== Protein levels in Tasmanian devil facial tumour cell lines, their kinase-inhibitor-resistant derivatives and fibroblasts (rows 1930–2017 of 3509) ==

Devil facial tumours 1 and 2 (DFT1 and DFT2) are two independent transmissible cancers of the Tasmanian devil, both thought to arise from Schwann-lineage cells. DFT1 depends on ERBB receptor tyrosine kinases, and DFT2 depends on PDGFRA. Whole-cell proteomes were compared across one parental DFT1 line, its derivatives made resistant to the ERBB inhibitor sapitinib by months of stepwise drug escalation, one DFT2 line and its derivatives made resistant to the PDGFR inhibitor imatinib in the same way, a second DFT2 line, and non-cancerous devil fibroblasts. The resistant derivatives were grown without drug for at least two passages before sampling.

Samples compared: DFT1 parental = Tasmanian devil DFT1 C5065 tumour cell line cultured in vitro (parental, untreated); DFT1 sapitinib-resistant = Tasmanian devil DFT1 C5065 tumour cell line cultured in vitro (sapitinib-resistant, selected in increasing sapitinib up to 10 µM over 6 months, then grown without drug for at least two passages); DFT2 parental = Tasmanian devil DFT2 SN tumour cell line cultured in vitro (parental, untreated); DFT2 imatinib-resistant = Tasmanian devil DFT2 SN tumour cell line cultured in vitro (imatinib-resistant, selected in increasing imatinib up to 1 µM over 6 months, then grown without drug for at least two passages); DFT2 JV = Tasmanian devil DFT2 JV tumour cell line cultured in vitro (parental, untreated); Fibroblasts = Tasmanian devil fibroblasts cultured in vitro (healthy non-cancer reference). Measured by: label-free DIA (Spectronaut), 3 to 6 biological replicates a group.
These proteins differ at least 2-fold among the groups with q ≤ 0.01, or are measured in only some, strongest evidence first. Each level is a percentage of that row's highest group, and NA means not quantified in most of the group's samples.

CCNY (Cyclin Y) [A0A7N4PML3]: DFT1 parental = 32, DFT1 sapitinib-resistant = 34, DFT2 parental = 100, DFT2 imatinib-resistant = 61, DFT2 JV = 66, Fibroblasts = 40; ZHX2 (Zinc fingers and homeoboxes 2) [G3WCL7]: DFT1 parental = 62, DFT1 sapitinib-resistant = 59, DFT2 parental = 100, DFT2 imatinib-resistant = 97, DFT2 JV = 84, Fibroblasts = 45; TMX3 (Thioredoxin related transmembrane protein 3) [G3VE74]: DFT1 parental = 50, DFT1 sapitinib-resistant = 47, DFT2 parental = 70, DFT2 imatinib-resistant = 81, DFT2 JV = 84, Fibroblasts = 100; NEK9 (NIMA related kinase 9) [A0A7N4PQW2]: DFT1 parental = 98, DFT1 sapitinib-resistant = 100, DFT2 parental = 55, DFT2 imatinib-resistant = 57, DFT2 JV = 48, Fibroblasts = 51; CSTB (Cystatin B) [A0A7N4V3D9]: DFT1 parental = 79, DFT1 sapitinib-resistant = 100, DFT2 parental = 38, DFT2 imatinib-resistant = 36, DFT2 JV = 30, Fibroblasts = 64; A0A7N4PSK3 (BAR domain-containing protein): DFT1 parental = 23, DFT1 sapitinib-resistant = 25, DFT2 parental = 60, DFT2 imatinib-resistant = 37, DFT2 JV = 49, Fibroblasts = 100; GINS3 (DNA replication complex GINS protein PSF3) [A0A7N4P7I8]: DFT1 parental = 38, DFT1 sapitinib-resistant = 48, DFT2 parental = 100, DFT2 imatinib-resistant = 73, DFT2 JV = 78, Fibroblasts = 28; HOMER3 (Homer scaffold protein 3) [G3WC10]: DFT1 parental = 34, DFT1 sapitinib-resistant = 45, DFT2 parental = 85, DFT2 imatinib-resistant = 70, DFT2 JV = 100, Fibroblasts = 95; LIX1L (Limb and CNS expressed 1 like) [A0A7N4NRY7]: DFT1 parental = 46, DFT1 sapitinib-resistant = 38, DFT2 parental = 39, DFT2 imatinib-resistant = 41, DFT2 JV = 52, Fibroblasts = 100; PFDN5 (Prefoldin subunit 5) [A0A7N4NLS4]: DFT1 parental = 61, DFT1 sapitinib-resistant = 61, DFT2 parental = 36, DFT2 imatinib-resistant = 25, DFT2 JV = 30, Fibroblasts = 100; HDAC6 (UBP-type domain-containing protein) [A0A7N4NNC1]: DFT1 parental = 82, DFT1 sapitinib-resistant = 100, DFT2 parental = 48, DFT2 imatinib-resistant = 40, DFT2 JV = 44, Fibroblasts = 41; NCK2 (Cytoplasmic protein) [A0A7N4Q1G0]: DFT1 parental = 58, DFT1 sapitinib-resistant = 53, DFT2 parental = 58, DFT2 imatinib-resistant = 100, DFT2 JV = 65, Fibroblasts = 38.
HNRNPR (Heterogeneous nuclear ribonucleoprotein R) [A0A7N4P1G8]: DFT1 parental = 85, DFT1 sapitinib-resistant = 74, DFT2 parental = 98, DFT2 imatinib-resistant = 100, DFT2 JV = 85, Fibroblasts = 41; EXOSC8 (Exosome component 8) [G3VT50]: DFT1 parental = 42, DFT1 sapitinib-resistant = 43, DFT2 parental = 84, DFT2 imatinib-resistant = 100, DFT2 JV = 66, Fibroblasts = 56; SLC30A9 (Proton-coupled zinc antiporter SLC30A9, mitochondrial) [G3WN88]: DFT1 parental = 86, DFT1 sapitinib-resistant = 100, DFT2 parental = 47, DFT2 imatinib-resistant = 38, DFT2 JV = 56, Fibroblasts = 45; CYTH2 (Cytohesin 2) [A0A7N4PCQ6]: DFT1 parental = 53, DFT1 sapitinib-resistant = 54, DFT2 parental = 78, DFT2 imatinib-resistant = 87, DFT2 JV = 100, Fibroblasts = 35; PDS5B (PDS5 cohesin associated factor B) [A0A7N4PIV0]: DFT1 parental = 68, DFT1 sapitinib-resistant = 50, DFT2 parental = 92, DFT2 imatinib-resistant = 82, DFT2 JV = 100, Fibroblasts = 42; GFAP (Glial fibrillary acidic protein) [G3W3D6]: DFT1 parental = 7, DFT1 sapitinib-resistant = 50, DFT2 parental = NA, DFT2 imatinib-resistant = NA, DFT2 JV = NA, Fibroblasts = 100; MACROH2A1 (MacroH2A.1 histone) [A0A7N4NH88]: DFT1 parental = 100, DFT1 sapitinib-resistant = 92, DFT2 parental = 50, DFT2 imatinib-resistant = 49, DFT2 JV = 48, Fibroblasts = 63; LOC105750810 (Nucleoside diphosphate kinase-like domain-containing protein) [A0A7N4PSB5]: DFT1 parental = 85, DFT1 sapitinib-resistant = 100, DFT2 parental = 46, DFT2 imatinib-resistant = 19, DFT2 JV = 50, Fibroblasts = 18; SIRT5 (NAD-dependent protein deacylase sirtuin-5, mitochondrial) [G3VRJ8]: DFT1 parental = 82, DFT1 sapitinib-resistant = 85, DFT2 parental = 76, DFT2 imatinib-resistant = 100, DFT2 JV = 67, Fibroblasts = 42; THBD (Thrombomodulin) [A0A7N4P5B3]: DFT1 parental = NA, DFT1 sapitinib-resistant = NA, DFT2 parental = 100, DFT2 imatinib-resistant = 80, DFT2 JV = 58, Fibroblasts = 20; LOC100929391 (BTB domain-containing protein) [G3WEF0]: DFT1 parental = 83, DFT1 sapitinib-resistant = 100, DFT2 parental = 46, DFT2 imatinib-resistant = 40, DFT2 JV = 46, Fibroblasts = 42; SCYL1 (SCY1 like pseudokinase 1) [G3VVH7]: DFT1 parental = 63, DFT1 sapitinib-resistant = 58, DFT2 parental = 49, DFT2 imatinib-resistant = 39, DFT2 JV = 43, Fibroblasts = 100.
GCHFR (GTP cyclohydrolase 1 feedback regulatory protein) [A0A7N4PEE7]: DFT1 parental = NA, DFT1 sapitinib-resistant = NA, DFT2 parental = 100, DFT2 imatinib-resistant = 21, DFT2 JV = 74, Fibroblasts = 79; SPRYD7 (SPRY domain-containing protein 7) [A0A7N4P3I8]: DFT1 parental = 92, DFT1 sapitinib-resistant = 100, DFT2 parental = 49, DFT2 imatinib-resistant = 45, DFT2 JV = 60, Fibroblasts = 48; LOC116422376 (BTB domain-containing protein) [A0A7N4NNC7]: DFT1 parental = 80, DFT1 sapitinib-resistant = 100, DFT2 parental = 62, DFT2 imatinib-resistant = 51, DFT2 JV = 62, Fibroblasts = 31; PID1 (Phosphotyrosine interaction domain containing 1) [A0A7N4PDQ8]: DFT1 parental = 19, DFT1 sapitinib-resistant = 32, DFT2 parental = 35, DFT2 imatinib-resistant = 42, DFT2 JV = 54, Fibroblasts = 100; SEMA3B (Semaphorin 3B) [A0A7N4NZ77]: DFT1 parental = 100, DFT1 sapitinib-resistant = 68, DFT2 parental = 74, DFT2 imatinib-resistant = 99, DFT2 JV = 75, Fibroblasts = 11; PALS1 (Protein PALS1) [G3W534]: DFT1 parental = 88, DFT1 sapitinib-resistant = 100, DFT2 parental = 43, DFT2 imatinib-resistant = 39, DFT2 JV = 42, Fibroblasts = 57; HSPB6 (Heat shock protein family B (small) member 6) [A0A7N4PR38]: DFT1 parental = 45, DFT1 sapitinib-resistant = 36, DFT2 parental = 100, DFT2 imatinib-resistant = 33, DFT2 JV = 91, Fibroblasts = NA; HIBADH (3-hydroxyisobutyrate dehydrogenase) [G3WS52]: DFT1 parental = 100, DFT1 sapitinib-resistant = 91, DFT2 parental = 43, DFT2 imatinib-resistant = 46, DFT2 JV = 38, Fibroblasts = 58; GRN (Granulins domain-containing protein) [G3WTW8]: DFT1 parental = 35, DFT1 sapitinib-resistant = 37, DFT2 parental = 32, DFT2 imatinib-resistant = 40, DFT2 JV = 43, Fibroblasts = 100; GTF2E1 (General transcription factor IIE subunit 1) [G3WUD2]: DFT1 parental = 77, DFT1 sapitinib-resistant = 72, DFT2 parental = 100, DFT2 imatinib-resistant = 92, DFT2 JV = 82, Fibroblasts = 44; CCNL1 (Cyclin L1) [G3X3I6]: DFT1 parental = 48, DFT1 sapitinib-resistant = 42, DFT2 parental = 31, DFT2 imatinib-resistant = 33, DFT2 JV = 49, Fibroblasts = 100; ALDH7A1 (aldehyde dehydrogenase (NAD(+))) [A0A7N4PHK8]: DFT1 parental = 54, DFT1 sapitinib-resistant = 54, DFT2 parental = 100, DFT2 imatinib-resistant = 90, DFT2 JV = 78, Fibroblasts = 44.
SLC2A3 (Major facilitator superfamily (MFS) profile domain-containing protein) [A0A7N4NX48]: DFT1 parental = 18, DFT1 sapitinib-resistant = NA, DFT2 parental = NA, DFT2 imatinib-resistant = NA, DFT2 JV = NA, Fibroblasts = 100; TRDMT1 (tRNA aspartic acid methyltransferase 1) [A0A7N4NUG7]: DFT1 parental = 94, DFT1 sapitinib-resistant = 100, DFT2 parental = 59, DFT2 imatinib-resistant = 43, DFT2 JV = 41, Fibroblasts = 24; ANXA2 (Annexin) [A0A7N4PTY6]: DFT1 parental = 33, DFT1 sapitinib-resistant = 30, DFT2 parental = 54, DFT2 imatinib-resistant = 39, DFT2 JV = 43, Fibroblasts = 100; TXNIP (Thioredoxin interacting protein) [G3X2Y5]: DFT1 parental = 24, DFT1 sapitinib-resistant = 20, DFT2 parental = 18, DFT2 imatinib-resistant = 31, DFT2 JV = 14, Fibroblasts = 100; PGRMC2 (Cytochrome b5 heme-binding domain-containing protein) [A0A7N4NRD5]: DFT1 parental = 43, DFT1 sapitinib-resistant = 38, DFT2 parental = 39, DFT2 imatinib-resistant = 33, DFT2 JV = 64, Fibroblasts = 100; JPT1 (Jupiter microtubule associated homolog 1) [A0A7N4NST8]: DFT1 parental = 71, DFT1 sapitinib-resistant = 100, DFT2 parental = 34, DFT2 imatinib-resistant = 26, DFT2 JV = 31, Fibroblasts = 33; CKAP4 (Cytoskeleton associated protein 4) [G3WC03]: DFT1 parental = 54, DFT1 sapitinib-resistant = 46, DFT2 parental = 41, DFT2 imatinib-resistant = 47, DFT2 JV = 41, Fibroblasts = 100; ZNF512B (Zinc finger protein 512B) [G3WXH9]: DFT1 parental = 51, DFT1 sapitinib-resistant = 43, DFT2 parental = 100, DFT2 imatinib-resistant = 74, DFT2 JV = 93, Fibroblasts = 37; VDAC3 (Voltage dependent anion channel 3) [G3X0H1]: DFT1 parental = 76, DFT1 sapitinib-resistant = 100, DFT2 parental = 72, DFT2 imatinib-resistant = 72, DFT2 JV = 71, Fibroblasts = 43; TMEM65 (Transmembrane protein 65) [A0A7N4Q0S5]: DFT1 parental = 100, DFT1 sapitinib-resistant = 92, DFT2 parental = 53, DFT2 imatinib-resistant = 52, DFT2 JV = 79, Fibroblasts = 34; CAPZA2 (F-actin-capping protein subunit alpha) [G3WVH3]: DFT1 parental = 83, DFT1 sapitinib-resistant = 95, DFT2 parental = 56, DFT2 imatinib-resistant = 52, DFT2 JV = 45, Fibroblasts = 100; PPP1R12A (Protein phosphatase 1 regulatory subunit) [A0A7N4PMT9]: DFT1 parental = 95, DFT1 sapitinib-resistant = 81, DFT2 parental = 60, DFT2 imatinib-resistant = 45, DFT2 JV = 73, Fibroblasts = 100.
GHDC (GH3 domain containing) [A0A7N4V2Y6]: DFT1 parental = NA, DFT1 sapitinib-resistant = 48, DFT2 parental = 47, DFT2 imatinib-resistant = 27, DFT2 JV = 41, Fibroblasts = 100; PHF8 (PHD finger protein 8) [G3VQC5]: DFT1 parental = 100, DFT1 sapitinib-resistant = 68, DFT2 parental = 43, DFT2 imatinib-resistant = 42, DFT2 JV = 42, Fibroblasts = 34; NDUFAF5 (NADH:ubiquinone oxidoreductase complex assembly factor 5) [G3WSA5]: DFT1 parental = 100, DFT1 sapitinib-resistant = 98, DFT2 parental = 40, DFT2 imatinib-resistant = 47, DFT2 JV = 47, Fibroblasts = 46; UBR1 (E3 ubiquitin-protein ligase) [G3W8M9]: DFT1 parental = 47, DFT1 sapitinib-resistant = 43, DFT2 parental = 66, DFT2 imatinib-resistant = 59, DFT2 JV = 65, Fibroblasts = 100; MASTL (Microtubule associated serine/threonine kinase like) [G3W9D7]: DFT1 parental = 85, DFT1 sapitinib-resistant = 100, DFT2 parental = 33, DFT2 imatinib-resistant = 39, DFT2 JV = 49, Fibroblasts = 47; UTP20 (UTP20 small subunit processome component) [G3VHE4]: DFT1 parental = 100, DFT1 sapitinib-resistant = 69, DFT2 parental = 48, DFT2 imatinib-resistant = 58, DFT2 JV = 46, Fibroblasts = 36; EIF4A1 (ATP-dependent RNA helicase) [A0A7N4PFU2]: DFT1 parental = 42, DFT1 sapitinib-resistant = 58, DFT2 parental = 92, DFT2 imatinib-resistant = 100, DFT2 JV = 76, Fibroblasts = 75; HADHA (enoyl-CoA hydratase) [G3WMD5]: DFT1 parental = 98, DFT1 sapitinib-resistant = 100, DFT2 parental = 67, DFT2 imatinib-resistant = 55, DFT2 JV = 58, Fibroblasts = 47; NEO1 (Neogenin 1) [G3WY99]: DFT1 parental = 43, DFT1 sapitinib-resistant = 33, DFT2 parental = 60, DFT2 imatinib-resistant = 90, DFT2 JV = 61, Fibroblasts = 100; LOC100918281 (Cytochrome P450 family 27 subfamily A member 1) [A0A7N4V230]: DFT1 parental = 100, DFT1 sapitinib-resistant = 88, DFT2 parental = NA, DFT2 imatinib-resistant = 29, DFT2 JV = 33, Fibroblasts = 65; MAP3K4 (Protein kinase domain-containing protein) [G3VP95]: DFT1 parental = 56, DFT1 sapitinib-resistant = 52, DFT2 parental = 88, DFT2 imatinib-resistant = 98, DFT2 JV = 100, Fibroblasts = 38; LOC111721251 (Cytochrome c domain-containing protein) [A0A7N4NPP0]: DFT1 parental = 100, DFT1 sapitinib-resistant = 95, DFT2 parental = 45, DFT2 imatinib-resistant = 31, DFT2 JV = 43, Fibroblasts = 32.
MRPS24 (Mitochondrial ribosomal protein S24) [A0A7N4PTM3]: DFT1 parental = 89, DFT1 sapitinib-resistant = 100, DFT2 parental = 46, DFT2 imatinib-resistant = 43, DFT2 JV = 54, Fibroblasts = 36; FBXO22 (FIST C-domain domain-containing protein) [G3WWR0]: DFT1 parental = 100, DFT1 sapitinib-resistant = 93, DFT2 parental = 44, DFT2 imatinib-resistant = 42, DFT2 JV = 36, Fibroblasts = 63; COPB1 (Coatomer subunit beta) [G3WSR6]: DFT1 parental = 47, DFT1 sapitinib-resistant = 51, DFT2 parental = 59, DFT2 imatinib-resistant = 60, DFT2 JV = 62, Fibroblasts = 100; PGPEP1 (Pyroglutamyl-peptidase I) [A0A7N4PZM9]: DFT1 parental = 27, DFT1 sapitinib-resistant = 35, DFT2 parental = 49, DFT2 imatinib-resistant = 75, DFT2 JV = 57, Fibroblasts = 100; FLAD1 (FAD synthase) [A0A7N4NGG8]: DFT1 parental = 100, DFT1 sapitinib-resistant = 97, DFT2 parental = 63, DFT2 imatinib-resistant = 77, DFT2 JV = 49, Fibroblasts = 94; TMEM94 (Transmembrane protein 94) [G3X181]: DFT1 parental = 100, DFT1 sapitinib-resistant = 78, DFT2 parental = 12, DFT2 imatinib-resistant = 20, DFT2 JV = 40, Fibroblasts = 60; NDUFA6 (NADH dehydrogenase [ubiquinone] 1 alpha subcomplex subunit 6) [A0A7N4PHJ1]: DFT1 parental = 30, DFT1 sapitinib-resistant = 35, DFT2 parental = 97, DFT2 imatinib-resistant = 77, DFT2 JV = 100, Fibroblasts = 63; RAP1GAP2 (Rap-GAP domain-containing protein) [G3VNU3]: DFT1 parental = NA, DFT1 sapitinib-resistant = 28, DFT2 parental = 34, DFT2 imatinib-resistant = 100, DFT2 JV = NA, Fibroblasts = NA; ZDHHC15 (Palmitoyltransferase) [G3W1Y7]: DFT1 parental = 100, DFT1 sapitinib-resistant = 81, DFT2 parental = 29, DFT2 imatinib-resistant = 43, DFT2 JV = 38, Fibroblasts = 89; UXS1 (UDP-glucuronic acid decarboxylase 1) [G3W9B2]: DFT1 parental = 54, DFT1 sapitinib-resistant = 48, DFT2 parental = 84, DFT2 imatinib-resistant = 100, DFT2 JV = 84, Fibroblasts = 42; SIGMAR1 (Sigma non-opioid intracellular receptor 1) [A0A7N4P3P6]: DFT1 parental = 55, DFT1 sapitinib-resistant = 41, DFT2 parental = 66, DFT2 imatinib-resistant = 81, DFT2 JV = 67, Fibroblasts = 100; LOC100927035 (Protein regulator of cytokinesis 1) [G3W805]: DFT1 parental = 41, DFT1 sapitinib-resistant = 40, DFT2 parental = 83, DFT2 imatinib-resistant = 100, DFT2 JV = 68, Fibroblasts = NA.
ASAP1 (ArfGAP with SH3 domain, ankyrin repeat and PH domain 1) [G3WMP5]: DFT1 parental = 53, DFT1 sapitinib-resistant = 49, DFT2 parental = 48, DFT2 imatinib-resistant = 36, DFT2 JV = 48, Fibroblasts = 100; LOC100928819 (Grh/CP2 DB domain-containing protein) [A0A7N4P2U7]: DFT1 parental = 25, DFT1 sapitinib-resistant = 54, DFT2 parental = 66, DFT2 imatinib-resistant = 100, DFT2 JV = 40, Fibroblasts = 16; POGLUT1 (Glycosyl transferase CAP10 domain-containing protein) [A0A7N4PLN8]: DFT1 parental = 53, DFT1 sapitinib-resistant = 48, DFT2 parental = 74, DFT2 imatinib-resistant = 79, DFT2 JV = 76, Fibroblasts = 100; CMTM4 (CKLF like MARVEL transmembrane domain containing 4) [A0A7N4PTI3]: DFT1 parental = 43, DFT1 sapitinib-resistant = 40, DFT2 parental = 22, DFT2 imatinib-resistant = 20, DFT2 JV = 17, Fibroblasts = 100; TMED2 (Transmembrane p24 trafficking protein 2) [A0A7N4NMU6]: DFT1 parental = 51, DFT1 sapitinib-resistant = 52, DFT2 parental = 40, DFT2 imatinib-resistant = 42, DFT2 JV = 45, Fibroblasts = 100; GLDN (Gliomedin) [G3WSQ0]: DFT1 parental = 54, DFT1 sapitinib-resistant = 100, DFT2 parental = NA, DFT2 imatinib-resistant = 20, DFT2 JV = NA, Fibroblasts = NA; SLC25A3 (Solute carrier family 25 member 3) [A0A7N4NS76]: DFT1 parental = 100, DFT1 sapitinib-resistant = 94, DFT2 parental = 48, DFT2 imatinib-resistant = 57, DFT2 JV = 48, Fibroblasts = 57; HMCES (Abasic site processing protein HMCES) [A0A7N4NTI8]: DFT1 parental = 81, DFT1 sapitinib-resistant = 100, DFT2 parental = 74, DFT2 imatinib-resistant = 65, DFT2 JV = 74, Fibroblasts = 37; EHD3 (EH domain containing 3) [A0A7N4NND4]: DFT1 parental = 36, DFT1 sapitinib-resistant = 46, DFT2 parental = 37, DFT2 imatinib-resistant = 46, DFT2 JV = 42, Fibroblasts = 100; DCUN1D2 (DCN1-like protein) [G3WU58]: DFT1 parental = 44, DFT1 sapitinib-resistant = 39, DFT2 parental = 51, DFT2 imatinib-resistant = 52, DFT2 JV = 48, Fibroblasts = 100; MGA (MAX dimerization protein MGA) [A0A7N4P8V2]: DFT1 parental = 46, DFT1 sapitinib-resistant = 29, DFT2 parental = 100, DFT2 imatinib-resistant = 98, DFT2 JV = 82, Fibroblasts = 88; MON1A (Vacuolar fusion protein MON1 homolog) [G3X100]: DFT1 parental = 84, DFT1 sapitinib-resistant = 100, DFT2 parental = 38, DFT2 imatinib-resistant = 37, DFT2 JV = 47, Fibroblasts = 64.
HBEGF (Heparin binding EGF like growth factor) [A0A7N4NV65]: DFT1 parental = 30, DFT1 sapitinib-resistant = NA, DFT2 parental = 38, DFT2 imatinib-resistant = 100, DFT2 JV = 35, Fibroblasts = NA; CYP51A1 (Cytochrome P450 family 51 subfamily A member 1) [A0A7N4PE51]: DFT1 parental = 31, DFT1 sapitinib-resistant = 51, DFT2 parental = 100, DFT2 imatinib-resistant = 91, DFT2 JV = 87, Fibroblasts = 100; NPR3 (Receptor ligand binding region domain-containing protein) [G3WCY7]: DFT1 parental = 100, DFT1 sapitinib-resistant = 89, DFT2 parental = 34, DFT2 imatinib-resistant = 53, DFT2 JV = 24, Fibroblasts = 13; C3H3orf33 (Uncharacterized protein) [A0A7N4PUU8]: DFT1 parental = 47, DFT1 sapitinib-resistant = 100, DFT2 parental = 44, DFT2 imatinib-resistant = 29, DFT2 JV = 38, Fibroblasts = NA.